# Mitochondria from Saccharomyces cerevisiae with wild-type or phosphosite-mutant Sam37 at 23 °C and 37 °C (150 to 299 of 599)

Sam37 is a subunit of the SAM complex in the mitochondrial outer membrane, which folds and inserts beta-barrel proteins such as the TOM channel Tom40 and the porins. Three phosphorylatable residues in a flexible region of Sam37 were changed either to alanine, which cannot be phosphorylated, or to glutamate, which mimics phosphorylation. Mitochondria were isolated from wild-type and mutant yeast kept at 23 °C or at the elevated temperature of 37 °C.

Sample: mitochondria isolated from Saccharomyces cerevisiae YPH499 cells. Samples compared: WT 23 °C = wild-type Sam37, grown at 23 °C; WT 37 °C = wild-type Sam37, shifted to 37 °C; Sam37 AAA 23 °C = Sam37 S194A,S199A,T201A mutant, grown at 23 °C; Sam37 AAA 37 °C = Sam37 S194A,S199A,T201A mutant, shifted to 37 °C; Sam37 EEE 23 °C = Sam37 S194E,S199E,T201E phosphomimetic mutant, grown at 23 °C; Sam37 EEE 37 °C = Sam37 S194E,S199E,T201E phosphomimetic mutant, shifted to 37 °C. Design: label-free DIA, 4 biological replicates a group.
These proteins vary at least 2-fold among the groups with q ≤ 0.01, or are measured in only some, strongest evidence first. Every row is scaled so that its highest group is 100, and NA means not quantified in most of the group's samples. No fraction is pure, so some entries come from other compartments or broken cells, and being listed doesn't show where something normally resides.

| Gene name | Protein | WT 23 °C | WT 37 °C | Sam37 AAA 23 °C | Sam37 AAA 37 °C | Sam37 EEE 23 °C | Sam37 EEE 37 °C |
| --- | --- | --- | --- | --- | --- | --- | --- |
| YKL133C | Protein MRG3-like | 100 | 70 | 74 | 37 | 76 | 36 |
| MSH1 | DNA mismatch repair protein MSH1, mitochondrial | 100 | 45 | 90 | 47 | 87 | 36 |
| SUR1 | Mannosyl phosphorylinositol ceramide synthase SUR1 | 39 | 77 | 21 | 88 | 62 | 100 |
| TOM70 | Mitochondrial import receptor subunit TOM70 | 100 | 55 | 97 | 49 | 91 | 44 |
| VHS3 | Phosphopantothenoylcysteine decarboxylase subunit VHS3 | 39 | 84 | 31 | 90 | 38 | 100 |
| JEN1 | Carboxylic acid transporter protein homolog | 88 | 38 | 100 | 36 | 91 | 48 |
| HEK2 | Heterogeneous nuclear rnp K-like protein 2 | 32 | 69 | 52 | 87 | 47 | 100 |
| SWS2 | Small ribosomal subunit protein uS13m | 100 | 50 | 85 | 43 | 76 | 41 |
| RAS1 | Ras-like protein 1 | 89 | 45 | 96 | 45 | 100 | 51 |
| VPS62 | Vacuolar protein sorting-associated protein 62 | 80 | 37 | 100 | 35 | 93 | 27 |
| YLR281C | Uncharacterized peptide chain release factor-like protein YLR281C, mitochondrial | 100 | 67 | 86 | 53 | 83 | 41 |
| DOG2 | 2-deoxyglucose-6-phosphate phosphatase 2 | 26 | 98 | 37 | 100 | 42 | 87 |
| TES1 | Peroxisomal acyl-coenzyme A thioester hydrolase 1 | 100 | 70 | 99 | 61 | 82 | 41 |
| RRG1 | Required for respiratory growth protein 1, mitochondrial | 100 | 51 | 78 | 46 | 79 | 33 |
| SOD1 | Superoxide dismutase [Cu-Zn] | 50 | 100 | 49 | 88 | 46 | 78 |
| MRPS17 | Small ribosomal subunit protein uS17m | 100 | 53 | 88 | 48 | 84 | 43 |
| LCL2 | Long chronological lifespan protein 2 | 42 | 86 | 47 | 89 | 48 | 100 |
| IGD1 | Inhibitor of glycogen debranching 1 | 38 | 93 | 37 | 99 | 40 | 100 |
| KAR2 | Endoplasmic reticulum chaperone BiP | 42 | 84 | 51 | 89 | 52 | 100 |
| SIS1 | Protein SIS1 | 42 | 60 | 37 | 62 | 37 | 100 |
| ADH4 | Alcohol dehydrogenase 4 | 100 | 53 | 96 | 47 | 91 | 39 |
| PBP4 | Protein PBP4 | 100 | 80 | 82 | 88 | 90 | 39 |
| MRS4 | Mitochondrial RNA-splicing protein MRS4 | 100 | 54 | 90 | 46 | 87 | 40 |
| GET3 | ATPase GET3 | 42 | 83 | 49 | 86 | 47 | 100 |
| COS8 | Protein COS8 | 82 | NA | 100 | 27 | 89 | 30 |
| COQ5 | 2-methoxy-6-polyprenyl-1,4-benzoquinol methylase, mitochondrial | 100 | 51 | 90 | 45 | 81 | 41 |
| HEM15 | Ferrochelatase, mitochondrial | 100 | 55 | 96 | 47 | 87 | 44 |
| MRPS5 | Small ribosomal subunit protein uS5m | 100 | 46 | 81 | 39 | 75 | 41 |
| YOR097C | Uncharacterized protein YOR097C | 32 | 82 | 35 | 100 | 37 | 94 |
| AAT1 | Aspartate aminotransferase, mitochondrial | 100 | 44 | 98 | 41 | 89 | 46 |
| PNC1 | Nicotinamidase | 39 | 94 | 39 | 86 | 41 | 100 |
| YBR230W-A | Uncharacterized protein YBR230W-A | 100 | 39 | 67 | 30 | 67 | 29 |
| YNR034W-A | Uncharacterized protein YNR034W-A | 36 | 82 | 31 | 88 | 39 | 100 |
| EIS1 | Eisosome protein 1 | 100 | 38 | 77 | 32 | 68 | 48 |
| SNC1 | Synaptobrevin homolog 1 | 38 | 85 | 50 | 98 | 47 | 100 |
| SEN34 | tRNA-splicing endonuclease subunit SEN34 | 100 | 50 | 97 | 44 | 89 | 41 |
| PST1 | Cell wall mannoprotein PST1 | 44 | 88 | 36 | 94 | 33 | 100 |
| PGM2 | Phosphoglucomutase 2 | 35 | 100 | 44 | 92 | 38 | 88 |
| RAD27 | Flap endonuclease 1 | 100 | 73 | 92 | 63 | 83 | 35 |
| GPD1 | Glycerol-3-phosphate dehydrogenase [NAD(+)] 1 | 38 | 100 | 58 | 99 | 56 | 86 |
| ZTA1 | Probable quinone oxidoreductase | 100 | 37 | 93 | 38 | 71 | 54 |
| REE1 | Regulation of enolase protein 1 | 44 | 100 | 42 | 93 | 46 | 100 |
| YMR087W | Probable ADP-ribose 1''-phosphate phosphatase YML087W | 53 | 100 | 42 | 82 | 39 | 46 |
| MCX1 | ATP-dependent clpX-like chaperone, mitochondrial | 100 | 56 | 90 | 52 | 84 | 45 |
| PIN3 | [PSI+] inducibility protein 3 | 45 | 72 | 40 | 77 | 49 | 100 |
| MSD1 | Aspartate--tRNA ligase, mitochondrial | 100 | 61 | 90 | 57 | 83 | 46 |
| BOI2 | BEM1-interacting protein 2 | 38 | 94 | 47 | 95 | 46 | 100 |
| HSP10 | 10 kDa heat shock protein, mitochondrial | 47 | 100 | 40 | 85 | 40 | 83 |
| MRPS16 | Small ribosomal subunit protein bS16m | 100 | 46 | 80 | 44 | 79 | 44 |
| ILV5 | Ketol-acid reductoisomerase, mitochondrial | 100 | 51 | 85 | 46 | 84 | 43 |
| PUS2 | tRNA pseudouridine(27/28) synthase | 100 | 42 | 81 | 43 | 85 | 35 |
| PMA2 | Plasma membrane ATPase 2 | 100 | 52 | 99 | 39 | 97 | 58 |
| NIF3 | NGG1-interacting factor 3 | 60 | 100 | 58 | 84 | 51 | 42 |
| ARP3 | Actin-related protein 3 | 40 | 66 | 39 | 73 | 42 | 100 |
| MPM1 | Mitochondrial peculiar membrane protein 1 | 48 | 100 | 47 | 88 | 46 | 72 |
| DLD2 | D-2-hydroxyglutarate--pyruvate transhydrogenase DLD2 | 100 | 61 | 94 | 55 | 87 | 45 |
| YPL067C | Uncharacterized protein YPL067C | 27 | 100 | 28 | 94 | 29 | 82 |
| LYS4 | Homoaconitase, mitochondrial | 100 | 54 | 96 | 49 | 91 | 48 |
| TPT1 | tRNA 2'-phosphotransferase | 42 | 100 | 32 | 94 | 29 | 53 |
| ATP23 | Mitochondrial inner membrane protease ATP23 | 100 | 58 | 89 | 52 | 80 | 42 |
| PBP1 | PAB1-binding protein 1 | 98 | 100 | 99 | 99 | 94 | 46 |
| TOM20 | Mitochondrial import receptor subunit TOM20 | 100 | 68 | 97 | 60 | 87 | 45 |
| SFH5 | Phosphatidylinositol transfer protein SFH5 | 99 | 41 | 100 | 46 | 98 | 50 |
| KEL1 | Kelch repeat-containing protein 1 | 41 | 68 | 52 | 81 | 61 | 100 |
| SSE1 | Heat shock protein homolog SSE1 | 47 | 96 | 53 | 94 | 52 | 100 |
| PAN5 | 2-dehydropantoate 2-reductase | 50 | 100 | 48 | 87 | 43 | 53 |
| BDH1 | (R,R)-butanediol dehydrogenase | 46 | 95 | 51 | 100 | 53 | 94 |
| AIM41 | Altered inheritance of mitochondria protein 41, mitochondrial | 100 | 49 | 94 | 46 | 90 | 42 |
| AFG3 | Mitochondrial inner membrane m-AAA protease component YTA10 | 100 | 57 | 85 | 52 | 79 | 44 |
| MDH3 | Malate dehydrogenase, peroxisomal | 86 | 43 | 88 | 48 | 100 | 58 |
| SVL3 | Styryl dye vacuolar localization protein 3 | 38 | 100 | 42 | 94 | 44 | 88 |
| SBP1 | Single-stranded nucleic acid-binding protein | 36 | 71 | 50 | 85 | 57 | 100 |
| GEP4 | Phosphatidylglycerophosphatase GEP4, mitochondrial | 51 | 100 | 50 | 88 | 44 | 76 |
| AIP1 | Actin-interacting protein 1 | 41 | 89 | 50 | 88 | 49 | 100 |
| FMP46 | Putative redox protein FMP46, mitochondrial | 100 | 51 | 83 | 45 | 84 | 42 |
| COQ1 | Hexaprenyl pyrophosphate synthase, mitochondrial | 95 | 51 | 100 | 49 | 92 | 45 |
| MDL2 | ATP-dependent permease MDL2, mitochondrial | 100 | 71 | 88 | 61 | 81 | 43 |
| ARC35 | Actin-related protein 2/3 complex subunit 2 | 35 | 70 | 41 | 72 | 36 | 100 |
| ATP22 | Mitochondrial translation factor ATP22 | 100 | 56 | 79 | 50 | 80 | 43 |
| ALG13 | UDP-N-acetylglucosamine transferase subunit ALG13 | 49 | 84 | 54 | 90 | 55 | 100 |
| CYB5 | Cytochrome b5 | 50 | 84 | 58 | 91 | 61 | 100 |
| MPC3 | Mitochondrial pyruvate carrier 3 | 100 | 55 | 70 | 38 | 68 | 23 |
| BOL3 | BolA-like protein 3 | 100 | 51 | 92 | 48 | 83 | 44 |
| STE23 | A-factor-processing enzyme | 100 | 50 | 88 | 50 | 88 | 57 |
| PCD1 | Peroxisomal coenzyme A diphosphatase 1, peroxisomal | 97 | 66 | 100 | 65 | 77 | 41 |
| IBA57 | Iron-sulfur cluster assembly factor IBA57, mitochondrial | 100 | 53 | 90 | 49 | 83 | 47 |
| ARC15 | Actin-related protein 2/3 complex subunit 5 | 49 | 76 | 39 | 80 | 41 | 100 |
| GCN20 | Protein GCN20 | 33 | 98 | 37 | 100 | 50 | 92 |
| TSA1 | Peroxiredoxin TSA1 | 42 | 100 | 51 | 94 | 50 | 87 |
| EDC3 | Enhancer of mRNA-decapping protein 3 | 29 | 47 | 32 | 64 | 46 | 100 |
| YDJ1 | Mitochondrial protein import protein MAS5 | 52 | 100 | 52 | 91 | 49 | 96 |
| FYV4 | Small ribosomal subunit protein mS41 | 100 | 44 | 75 | 40 | 75 | 36 |
| MDM35 | Mitochondrial distribution and morphology protein 35 | 100 | 49 | 88 | 46 | 88 | 52 |
| NAM9 | Small ribosomal subunit protein uS4m | 100 | 53 | 84 | 48 | 79 | 43 |
| SGT2 | Small glutamine-rich tetratricopeptide repeat-containing protein 2 | 47 | 95 | 59 | 100 | 52 | 99 |
| SML1 | Ribonucleotide reductase inhibitor protein SML1 | 34 | 83 | 33 | 85 | 31 | 100 |
| NIT3 | Omega-amidase NIT3 | 100 | 96 | 85 | 77 | 71 | 40 |
| PIL1 | Sphingolipid long chain base-responsive protein PIL1 | 100 | 47 | 84 | 41 | 89 | 51 |
| MRP2 | Small ribosomal subunit protein uS14m | 100 | 56 | 93 | 55 | 81 | 44 |
| MRP51 | Small ribosomal subunit protein bS1m | 100 | 55 | 83 | 52 | 79 | 46 |
| ENO1 | Enolase 1 | 46 | 100 | 57 | 100 | 51 | 93 |
| UBP9 | Ubiquitin carboxyl-terminal hydrolase 9 | 34 | 86 | 26 | 91 | 39 | 100 |
| FAA2 | Long-chain-fatty-acid--CoA ligase 2 | 100 | 45 | 86 | 43 | 97 | 50 |
| AIM9 | Altered inheritance of mitochondria protein 9, mitochondrial | 100 | 58 | 91 | 51 | 84 | 49 |
| HSP31 | Glutathione-independent glyoxalase HSP31 | 45 | 100 | 32 | 84 | 27 | 82 |
| PET127 | Putative mitochondrial translation system component PET127 | 100 | 55 | 94 | 55 | 84 | 47 |
| MAP1 | Methionine aminopeptidase 1 | 47 | 91 | 41 | 90 | 46 | 100 |
| YPL245W | Uncharacterized protein YPL245W | 50 | 100 | 45 | 95 | 33 | 65 |
| FBP1 | Fructose-1,6-bisphosphatase | 42 | 83 | 50 | 87 | 47 | 100 |
| BAP2 | Leu/Val/Ile amino-acid permease | 75 | 36 | 97 | 37 | 100 | 41 |
| SNL1 | HSP70 co-chaperone SNL1 | 96 | 47 | 100 | 50 | 99 | 53 |
| DCS1 | m7GpppX diphosphatase | 46 | 96 | 53 | 93 | 51 | 100 |
| TYW1 | S-adenosyl-L-methionine-dependent tRNA 4-demethylwyosine synthase | 89 | 42 | 100 | 49 | 98 | 53 |
| YHB1 | Flavohemoprotein | 78 | 100 | 82 | 93 | 65 | 44 |
| MRPS9 | Small ribosomal subunit protein uS9m | 100 | 53 | 86 | 48 | 76 | 42 |
| CDC48 | Cell division control protein 48 | 46 | 81 | 53 | 80 | 52 | 100 |
| CRN1 | Coronin-like protein | 38 | 51 | 38 | 58 | 37 | 100 |
| RSM23 | Small ribosomal subunit protein mS29 | 100 | 52 | 97 | 48 | 83 | 45 |
| MBR1 | Mitochondrial biogenesis regulation protein 1 | 38 | 90 | 42 | 97 | 47 | 100 |
| MRP4 | Small ribosomal subunit protein uS2m | 100 | 55 | 97 | 52 | 86 | 47 |
| MRPS8 | Small ribosomal subunit protein uS8m | 100 | 53 | 85 | 50 | 82 | 47 |
| PEX11 | Peroxisomal membrane protein PMP27 | 75 | 46 | 100 | 46 | 97 | 54 |
| ERG6 | Sterol 24-C-methyltransferase ERG6 | 94 | 49 | 100 | 54 | 99 | 60 |
| GPC1 | Glycerophosphocholine acyltransferase 1 | 36 | 74 | 33 | 71 | 35 | 100 |
| EMI1 | Early meiotic induction protein 1 | 100 | 52 | 83 | 49 | 83 | 48 |
| YDL124W | NADPH-dependent alpha-keto amide reductase | 48 | 100 | 55 | 92 | 49 | 92 |
| YDR018C | Uncharacterized acyltransferase YDR018C | 42 | 77 | 49 | 83 | 54 | 100 |
| CMC1 | COX assembly mitochondrial protein | 100 | 46 | 85 | 38 | 82 | 45 |
| MGL2 | Monoacylglycerol lipase | 100 | 76 | 85 | 60 | 89 | 32 |
| RSM10 | Small ribosomal subunit protein uS10m | 100 | 58 | 97 | 56 | 88 | 48 |
| SMM1 | tRNA-dihydrouridine(20) synthase [NAD(P)+] | 51 | 100 | 44 | 88 | 44 | 45 |
| RSM28 | Small ribosomal subunit protein mS46 | 100 | 53 | 88 | 48 | 83 | 46 |
| AEP3 | ATPase expression protein 3 | 100 | 67 | 90 | 59 | 80 | 47 |
| TMA19 | Translationally-controlled tumor protein homolog | 43 | 100 | 52 | 95 | 52 | 91 |
| XDJ1 | DnaJ protein homolog XDJ1 | 100 | 61 | 86 | 57 | 79 | 47 |
| PXP2 | Peroxisomal protein 2 | 100 | 61 | 88 | 52 | 76 | 44 |
| YMC1 | Mitochondrial glycine transporter YMC1 | 100 | 59 | 83 | 49 | 80 | 49 |
| TWF1 | Twinfilin-1 | 34 | 90 | 43 | 99 | 51 | 100 |
| UBC6 | Ubiquitin-conjugating enzyme E2 6 | 100 | 48 | 97 | 53 | 96 | 55 |
| INO1 | Inositol-3-phosphate synthase | 89 | 33 | 99 | 33 | 100 | NA |
| DUG1 | Cys-Gly metallodipeptidase DUG1 | 86 | 100 | 83 | 87 | 73 | 50 |
| CUE5 | Ubiquitin-binding protein CUE5 | 49 | 98 | 43 | 100 | 48 | 94 |
| MRPS35 | Small ribosomal subunit protein mS45 | 100 | 56 | 85 | 51 | 82 | 45 |
| PUT2 | Delta-1-pyrroline-5-carboxylate dehydrogenase, mitochondrial | 100 | 59 | 93 | 51 | 88 | 50 |
| IRC19 | Increased recombination centers protein 19 | 100 | 63 | 85 | 54 | 79 | 45 |
| ATO2 | Ammonia transport outward protein 2 | 100 | 45 | 94 | 47 | 92 | 47 |
| SRB6 | Mediator of RNA polymerase II transcription subunit 22 | NA | 73 | 33 | 77 | 28 | 100 |
| AMS1 | Alpha-mannosidase | 83 | 43 | 97 | 40 | 100 | 48 |
| MME1 | Mitochondrial magnesium exporter 1 | 100 | 49 | 69 | 48 | 79 | 41 |
| CAJ1 | Protein CAJ1 | 44 | 83 | 42 | 90 | 41 | 100 |